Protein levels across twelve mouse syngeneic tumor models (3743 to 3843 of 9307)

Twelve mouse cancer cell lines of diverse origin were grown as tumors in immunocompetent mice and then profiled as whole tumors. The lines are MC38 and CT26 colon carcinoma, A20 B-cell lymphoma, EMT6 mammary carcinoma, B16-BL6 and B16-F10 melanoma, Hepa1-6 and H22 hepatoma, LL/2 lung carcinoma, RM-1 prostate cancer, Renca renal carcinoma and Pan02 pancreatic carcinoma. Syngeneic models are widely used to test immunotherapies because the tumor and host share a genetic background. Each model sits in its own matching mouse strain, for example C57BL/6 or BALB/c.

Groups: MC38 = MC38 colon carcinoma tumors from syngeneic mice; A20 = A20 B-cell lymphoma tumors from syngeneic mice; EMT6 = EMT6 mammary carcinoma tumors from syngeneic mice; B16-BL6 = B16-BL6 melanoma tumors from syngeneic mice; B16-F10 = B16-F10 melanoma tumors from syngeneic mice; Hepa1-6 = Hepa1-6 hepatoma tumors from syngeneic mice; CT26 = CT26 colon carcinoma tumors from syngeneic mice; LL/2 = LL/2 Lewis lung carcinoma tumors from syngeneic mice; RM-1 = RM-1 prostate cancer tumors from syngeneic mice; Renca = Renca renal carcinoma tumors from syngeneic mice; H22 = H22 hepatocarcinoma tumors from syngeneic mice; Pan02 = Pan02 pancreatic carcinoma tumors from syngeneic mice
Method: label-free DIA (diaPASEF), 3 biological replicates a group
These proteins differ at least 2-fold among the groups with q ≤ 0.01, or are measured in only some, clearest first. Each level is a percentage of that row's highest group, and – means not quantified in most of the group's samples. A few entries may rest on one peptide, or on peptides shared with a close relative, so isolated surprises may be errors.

| Gene name | Protein name | MC38 | A20 | EMT6 | B16-BL6 | B16-F10 | Hepa1-6 | CT26 | LL/2 | RM-1 | Renca | H22 | Pan02 |
| --- | --- | --- | --- | --- | --- | --- | --- | --- | --- | --- | --- | --- | --- |
| Hs6st1 | Heparan-sulfate 6-O-sulfotransferase 1 | 22 | 66 | 21 | 26 | 28 | 83 | 24 | 100 | 38 | 40 | 21 | 25 |
| Xpnpep1 | Xaa-Pro aminopeptidase 1 | 27 | 33 | 100 | 72 | 40 | 45 | 38 | 31 | 31 | 71 | 52 | 59 |
| Timm9 | Mitochondrial import inner membrane translocase subunit Tim9 | 30 | 57 | 28 | 82 | 100 | 27 | 59 | 59 | 38 | 54 | 45 | 26 |
| Ano10 | Anoctamin-10 | 48 | 26 | 32 | 62 | 65 | 28 | 57 | 47 | 51 | 100 | 24 | 36 |
| Gjc1 | Gap junction gamma-1 protein | 31 | – | – | 95 | 100 | 9 | 31 | 23 | 21 | 3 | – | – |
| Ccnb1 | G2/mitotic-specific cyclin-B1 | 66 | 84 | 35 | 50 | 60 | 37 | 61 | 47 | 44 | 24 | 100 | 23 |
| Vps26a | Vacuolar protein sorting-associated protein 26A | 100 | 36 | 62 | 60 | 45 | 54 | 50 | 46 | 33 | 93 | 52 | 51 |
| Tmem62 | Transmembrane protein 62 | 12 | 67 | 31 | 38 | 66 | 41 | 26 | 33 | 53 | 100 | 46 | 63 |
| Nemp1 | Nuclear envelope integral membrane protein 1 | 42 | 100 | 34 | 32 | 34 | 61 | 58 | 99 | 40 | 31 | 26 | 29 |
| Mcf2l | Guanine nucleotide exchange factor DBS | 32 | 15 | 43 | 33 | 29 | 100 | 11 | 30 | 28 | 34 | 23 | 37 |
| Rnf181 | E3 ubiquitin-protein ligase RNF181 | 41 | 17 | 39 | 100 | 34 | 40 | 31 | 35 | 18 | 34 | 41 | 45 |
| Prps1 | Ribose-phosphate pyrophosphokinase 1 | 52 | 69 | 40 | 28 | 23 | 35 | 44 | 70 | 35 | 57 | 100 | 33 |
| Edem2 | ER degradation-enhancing alpha-mannosidase-like protein 2 | 22 | 54 | 48 | 94 | 100 | 38 | 34 | 41 | 48 | 86 | 37 | 44 |
| Faap100 | Fanconi anemia core complex-associated protein 100 | 57 | 31 | 25 | 28 | 28 | 35 | 39 | 51 | 29 | 37 | 100 | 38 |
| Rnf130 | E3 ubiquitin-protein ligase RNF130 | 40 | 41 | 39 | 90 | 100 | 37 | 33 | 43 | 14 | 27 | 26 | 50 |
| Lars1 | Leucine--tRNA ligase, cytoplasmic | 78 | 69 | 64 | 39 | 32 | 45 | 100 | 36 | 43 | 100 | 83 | 38 |
| P33monox | Putative monooxygenase p33MONOX | 33 | 42 | 33 | 62 | 100 | 17 | 40 | 44 | 62 | 35 | 33 | 33 |
| Vps37b | Vacuolar protein sorting-associated protein 37B | 100 | 28 | 60 | 68 | 65 | 67 | 65 | 48 | 79 | 59 | 50 | 34 |
| Lig1 | DNA ligase 1 | 53 | 85 | 31 | 54 | 51 | 30 | 87 | 46 | 44 | 44 | 100 | 27 |
| Slk | STE20-like serine/threonine-protein kinase | 58 | 32 | 72 | 64 | 45 | 100 | 90 | 50 | 77 | 37 | 49 | 52 |
| Hibch | 3-hydroxyisobutyryl-CoA hydrolase, mitochondrial | 78 | 28 | 34 | 72 | 61 | 61 | 50 | 79 | 39 | 100 | 52 | 84 |
| Plscr3 | Phospholipid scramblase 3 | 45 | 21 | 100 | 39 | 42 | 54 | 85 | 38 | 61 | 35 | 35 | 75 |
| Daam1 | Disheveled-associated activator of morphogenesis 1 | 37 | 74 | 52 | 68 | 100 | 37 | 33 | 90 | 30 | 47 | 41 | 45 |
| Tln1 | Talin-1 | 75 | 34 | 86 | 43 | 41 | 65 | 69 | 69 | 79 | 71 | 63 | 100 |
| Pank4 | 4'-phosphopantetheine phosphatase | 69 | 98 | 64 | 51 | 31 | 27 | 100 | 77 | 70 | 70 | 55 | 77 |
| Thoc1 | THO complex subunit 1 | 88 | 100 | 37 | 62 | 83 | 36 | 67 | 79 | 79 | 41 | 31 | 52 |
| Xpnpep3 | Xaa-Pro aminopeptidase 3 | 30 | 25 | 30 | 32 | 42 | 36 | 57 | 28 | 41 | 100 | 45 | 28 |
| Pycr2 | Pyrroline-5-carboxylate reductase 2 | 32 | 73 | 44 | 61 | 66 | 51 | 100 | 71 | 84 | 77 | 24 | 40 |
| Plin2 | Perilipin-2 | 40 | 20 | 78 | 85 | 48 | 78 | 57 | 16 | 52 | 100 | 75 | 41 |
| Lyrm2 | LYR motif-containing protein 2 | 82 | 85 | 43 | 59 | 100 | 77 | 72 | 57 | 81 | 51 | 19 | 55 |
| Dhps | Deoxyhypusine synthase | 51 | 59 | 66 | 26 | 21 | 34 | 29 | 28 | 45 | 26 | 100 | 28 |
| Gfus | GDP-L-fucose synthase | 54 | 48 | 60 | 100 | 43 | 75 | 78 | 26 | 81 | 65 | 65 | 88 |
| Morc3 | MORC family CW-type zinc finger protein 3 | 100 | 94 | 52 | 37 | 29 | 45 | 90 | 92 | 89 | 97 | 78 | 62 |
| Ppa2 | Inorganic pyrophosphatase 2, mitochondrial | 27 | 40 | 55 | 53 | 58 | 65 | 100 | 61 | 46 | 86 | 25 | 47 |
| Tpi1 | Triosephosphate isomerase | 30 | 24 | 46 | 100 | 33 | 53 | 43 | 25 | 34 | 59 | 60 | 38 |
| Ctnna2 | Catenin alpha-2 | 25 | 15 | 35 | 69 | 70 | 65 | 54 | 21 | 73 | 100 | 44 | 57 |
| Kctd10 | BTB/POZ domain-containing adapter for CUL3-mediated RhoA degradation protein 3 | 60 | 30 | 100 | 39 | 42 | 48 | 66 | 42 | 72 | 37 | 77 | 66 |
| Abca9 | ATP-binding cassette sub-family A member 9 | 46 | 15 | 36 | 27 | 22 | 34 | 24 | 74 | 21 | 54 | 33 | 100 |
| Capza1 | F-actin-capping protein subunit alpha-1 | 59 | 85 | 100 | 36 | 33 | 74 | 51 | 65 | 80 | 73 | 58 | 73 |
| Mtarc2 | Mitochondrial amidoxime reducing component 2 | 36 | 28 | 36 | 42 | 54 | 100 | 46 | 70 | 29 | 22 | 30 | 49 |
| Sars2 | Serine--tRNA ligase, mitochondrial | 39 | 100 | 30 | 40 | 56 | 40 | 45 | 30 | 32 | 51 | 40 | 30 |
| Crtc3 | CREB-regulated transcription coactivator 3 | 35 | 20 | 42 | 37 | 58 | 100 | 49 | 33 | 92 | 50 | 59 | 29 |
| Zfand1 | AN1-type zinc finger protein 1 | 47 | 48 | 28 | 53 | 31 | 76 | 20 | 46 | 44 | 100 | 70 | 49 |
| Sptbn1 | Spectrin beta chain, non-erythrocytic 1 | 29 | 34 | 50 | 55 | 51 | 100 | 52 | 32 | 68 | 43 | 65 | 48 |
| Shq1 | Protein SHQ1 homolog | 22 | 48 | 21 | 42 | 43 | 40 | 29 | 13 | 38 | 33 | 100 | 19 |
| Otud5 | OTU domain-containing protein 5 | 20 | 29 | 20 | 20 | 21 | 28 | 20 | 17 | 30 | 25 | 100 | 21 |
| Cox14 | Cytochrome c oxidase assembly protein COX14 | 25 | 28 | 15 | 100 | 91 | 26 | 27 | 24 | 30 | 65 | 21 | 19 |
| Map4 | Microtubule-associated protein 4 | 47 | 26 | 90 | 49 | 38 | 75 | 55 | 57 | 86 | 57 | 100 | 80 |
| Sptan1 | Spectrin alpha chain, non-erythrocytic 1 | 29 | 33 | 49 | 51 | 48 | 100 | 52 | 31 | 65 | 68 | 66 | 48 |
| Srm | Spermidine synthase | 57 | 56 | 52 | 45 | 24 | 51 | 100 | 88 | 64 | 45 | 55 | 39 |
| Sod1 | Superoxide dismutase [Cu-Zn] | 30 | 47 | 26 | 36 | 22 | 100 | 34 | 39 | 41 | 54 | 50 | 41 |
| Bola2 | BolA-like protein 2 | 59 | 72 | 43 | 76 | 41 | 100 | 53 | 39 | 53 | 23 | 97 | 55 |
| Jun | Transcription factor Jun | 21 | – | 51 | 23 | 22 | 29 | 71 | 36 | 100 | 39 | 29 | 19 |
| Reck | Reversion-inducing cysteine-rich protein with Kazal motifs | 100 | 25 | 36 | 94 | 85 | 26 | 98 | 15 | 40 | 17 | 36 | 96 |
| Slc39a11 | Zinc transporter ZIP11 | 100 | 35 | 45 | 31 | 63 | 26 | 51 | 40 | 32 | 27 | 22 | 53 |
| Ccdc77 | Coiled-coil domain-containing protein 77 | 64 | 28 | 32 | 90 | 100 | 27 | 29 | 19 | 38 | 44 | – | 19 |
| Atad5 | ATPase family AAA domain-containing protein 5 | 33 | 100 | 31 | 61 | 60 | 32 | 41 | 38 | 45 | 36 | 53 | 18 |
| Qrsl1 | Glutamyl-tRNA(Gln) amidotransferase subunit A, mitochondrial | 42 | 95 | 45 | 97 | 100 | 62 | 44 | 62 | 35 | 96 | 35 | 33 |
| Daxx | Death domain-associated protein 6 | 36 | 62 | 34 | 26 | 28 | 33 | 41 | 43 | 100 | 46 | 56 | 30 |
| Focad | Focadhesin | 62 | 72 | 69 | 53 | 52 | 32 | 85 | 43 | 35 | 100 | 50 | 35 |
| Dcaf8 | DDB1- and CUL4-associated factor 8 | 34 | 48 | 50 | 56 | 61 | 64 | 42 | 74 | 76 | 100 | 45 | 82 |
| Gfod1 | Glucose-fructose oxidoreductase domain-containing protein 1 | 52 | – | 81 | 14 | 20 | 100 | 93 | 68 | 33 | – | 96 | 68 |
| Tnrc6b | Trinucleotide repeat-containing gene 6B protein | 27 | 28 | 51 | 60 | 56 | 51 | 59 | 25 | 100 | 65 | 82 | 36 |
| Plgrkt | Plasminogen receptor (KT) | 57 | 100 | 33 | 31 | 56 | 21 | 33 | 51 | 24 | 83 | 33 | 36 |
| Ighm | Immunoglobulin heavy constant mu | 7 | 15 | 76 | 20 | 18 | 27 | 26 | 26 | 11 | 31 | 100 | 34 |
| Naaa | N-acylethanolamine-hydrolyzing acid amidase | 100 | 70 | 60 | 26 | 19 | 75 | 21 | 95 | 32 | 50 | 82 | 97 |
| Rfc4 | Replication factor C subunit 4 | 49 | 100 | 29 | 55 | 52 | 29 | 54 | 53 | 41 | 44 | 38 | 28 |
| Morf4l1 | Mortality factor 4-like protein 1 | 27 | 100 | 33 | 46 | 50 | 25 | 28 | 43 | 56 | 42 | 54 | 38 |
| Pax5 | Paired box protein Pax-5 | – | 100 | 2 | – | – | 8 | – | 5 | – | 4 | – | 4 |
| Bst2 | Bone marrow stromal antigen 2 | 100 | 42 | 96 | 40 | 18 | 21 | 96 | 99 | 56 | 40 | 51 | 46 |
| Mtx2 | Metaxin-2 | 27 | 29 | 29 | 63 | 100 | 23 | 44 | 51 | 29 | 55 | 28 | 20 |
| Il1rl1 | Interleukin-1 receptor-like 1 | – | – | 100 | – | – | 11 | 29 | 17 | 14 | 14 | 4 | 24 |
| Rhd | Blood group Rh(D) polypeptide | 8 | 5 | 19 | 27 | 100 | 10 | 19 | 13 | 6 | 21 | 9 | 6 |
| Kcmf1 | E3 ubiquitin-protein ligase KCMF1 | 42 | 23 | 65 | 64 | 42 | 85 | 54 | 66 | 54 | 67 | 100 | 51 |
| Afg3l2 | Mitochondrial inner membrane m-AAA protease component AFG3L2 | 57 | 46 | 25 | 52 | 63 | 46 | 42 | 55 | 36 | 26 | 100 | 28 |
| Ddx18 | ATP-dependent RNA helicase DDX18 | 56 | 100 | 30 | 38 | 54 | 39 | 45 | 76 | 60 | 30 | 37 | 24 |
| Ccdc80 | Coiled-coil domain-containing protein 80 | 6 | 6 | 11 | 9 | 6 | 100 | 7 | 6 | 4 | 10 | 12 | 31 |
| Golga2 | Golgin subfamily A member 2 | 50 | 32 | 76 | 99 | 100 | 62 | 63 | 43 | 62 | 72 | 55 | 55 |
| Mospd3 | Motile sperm domain-containing protein 3 | 33 | 19 | 34 | 78 | 87 | 23 | 24 | 28 | 21 | 100 | 28 | 34 |
| Rap2a | Ras-related protein Rap-2a | 37 | 22 | 51 | 46 | 100 | 19 | 44 | 61 | 38 | 28 | 25 | 48 |
| B4galt1 | Beta-1,4-galactosyltransferase 1 | 47 | 24 | 68 | 27 | 33 | 26 | 32 | 41 | 47 | 50 | 100 | 43 |
| Kif3a | Kinesin-like protein KIF3A | 61 | 31 | 96 | 95 | 72 | 87 | 66 | 72 | 91 | 100 | 56 | 97 |
| Gpat3 | Glycerol-3-phosphate acyltransferase 3 | 67 | 20 | 81 | 23 | 56 | 28 | 74 | 56 | 80 | 92 | 100 | 24 |
| Prep | Prolyl endopeptidase | 54 | 42 | 65 | 44 | 23 | 100 | 47 | 44 | 52 | 77 | 62 | 46 |
| Mau2 | MAU2 chromatid cohesion factor homolog | 85 | 100 | 64 | 31 | 26 | 86 | 52 | 60 | 72 | 77 | 93 | 55 |
| Itga2b | Integrin alpha-IIb | 30 | 7 | 79 | 19 | 100 | 15 | 58 | 22 | 18 | 26 | 27 | 7 |
| Ddx56 | Probable ATP-dependent RNA helicase DDX56 | 57 | 100 | 36 | 56 | 59 | 55 | 47 | 84 | 74 | 26 | 56 | 29 |
| Gusb | Beta-glucuronidase | 45 | 50 | 62 | 100 | 96 | 53 | 30 | 40 | 28 | 67 | 44 | 57 |
| Ndufb7 | NADH dehydrogenase [ubiquinone] 1 beta subcomplex subunit 7 | 30 | 40 | 29 | 41 | 100 | 11 | 39 | 29 | 28 | 59 | 19 | 29 |
| Actg1 | Actin, cytoplasmic 2 | 26 | 12 | 75 | 49 | 37 | 65 | 32 | 33 | 77 | 63 | 71 | 100 |
| Pole4 | DNA polymerase epsilon subunit 4 | 67 | 64 | 22 | 81 | 55 | 37 | 84 | 58 | 41 | 48 | 100 | 22 |
| Foxp4 | Forkhead box protein P4 | 28 | 34 | 34 | 24 | 21 | 100 | 29 | 38 | 65 | 21 | 60 | 27 |
| Ddr1 | Epithelial discoidin domain-containing receptor 1 | 64 | 12 | 45 | 60 | 67 | 100 | 52 | 49 | 60 | 93 | 39 | 50 |
| Spc25 | Kinetochore protein Spc25 | 34 | 82 | 35 | 48 | 48 | 20 | 100 | 74 | 46 | 46 | 99 | 25 |
| Crlf1 | Cytokine receptor-like factor 1 | – | – | 11 | 5 | 8 | 11 | 6 | 4 | 7 | 100 | 6 | 8 |
| Ube2z | Ubiquitin-conjugating enzyme E2 Z | 51 | 36 | 51 | 34 | 30 | 100 | 37 | 48 | 81 | 52 | 71 | 59 |
| Slc25a15 | Mitochondrial ornithine transporter 1 | 47 | 61 | 31 | 100 | 78 | 28 | 41 | 71 | 35 | 92 | 53 | 25 |
| Chaf1b | Chromatin assembly factor 1 subunit B | 93 | 91 | 45 | 84 | 100 | 39 | 81 | 87 | 73 | 82 | 92 | 27 |
| Foxred1 | FAD-dependent oxidoreductase domain-containing protein 1 | 65 | 62 | 27 | 52 | 100 | 49 | 45 | 64 | 44 | 38 | 24 | 40 |
| Ift56 | Intraflagellar transport protein 56 | 49 | 21 | 52 | 40 | 45 | 27 | 39 | 45 | 35 | 100 | 36 | 72 |
| Foxk2 | Forkhead box protein K2 | 28 | 29 | 27 | 98 | 100 | 56 | 35 | 39 | 57 | 40 | 77 | 30 |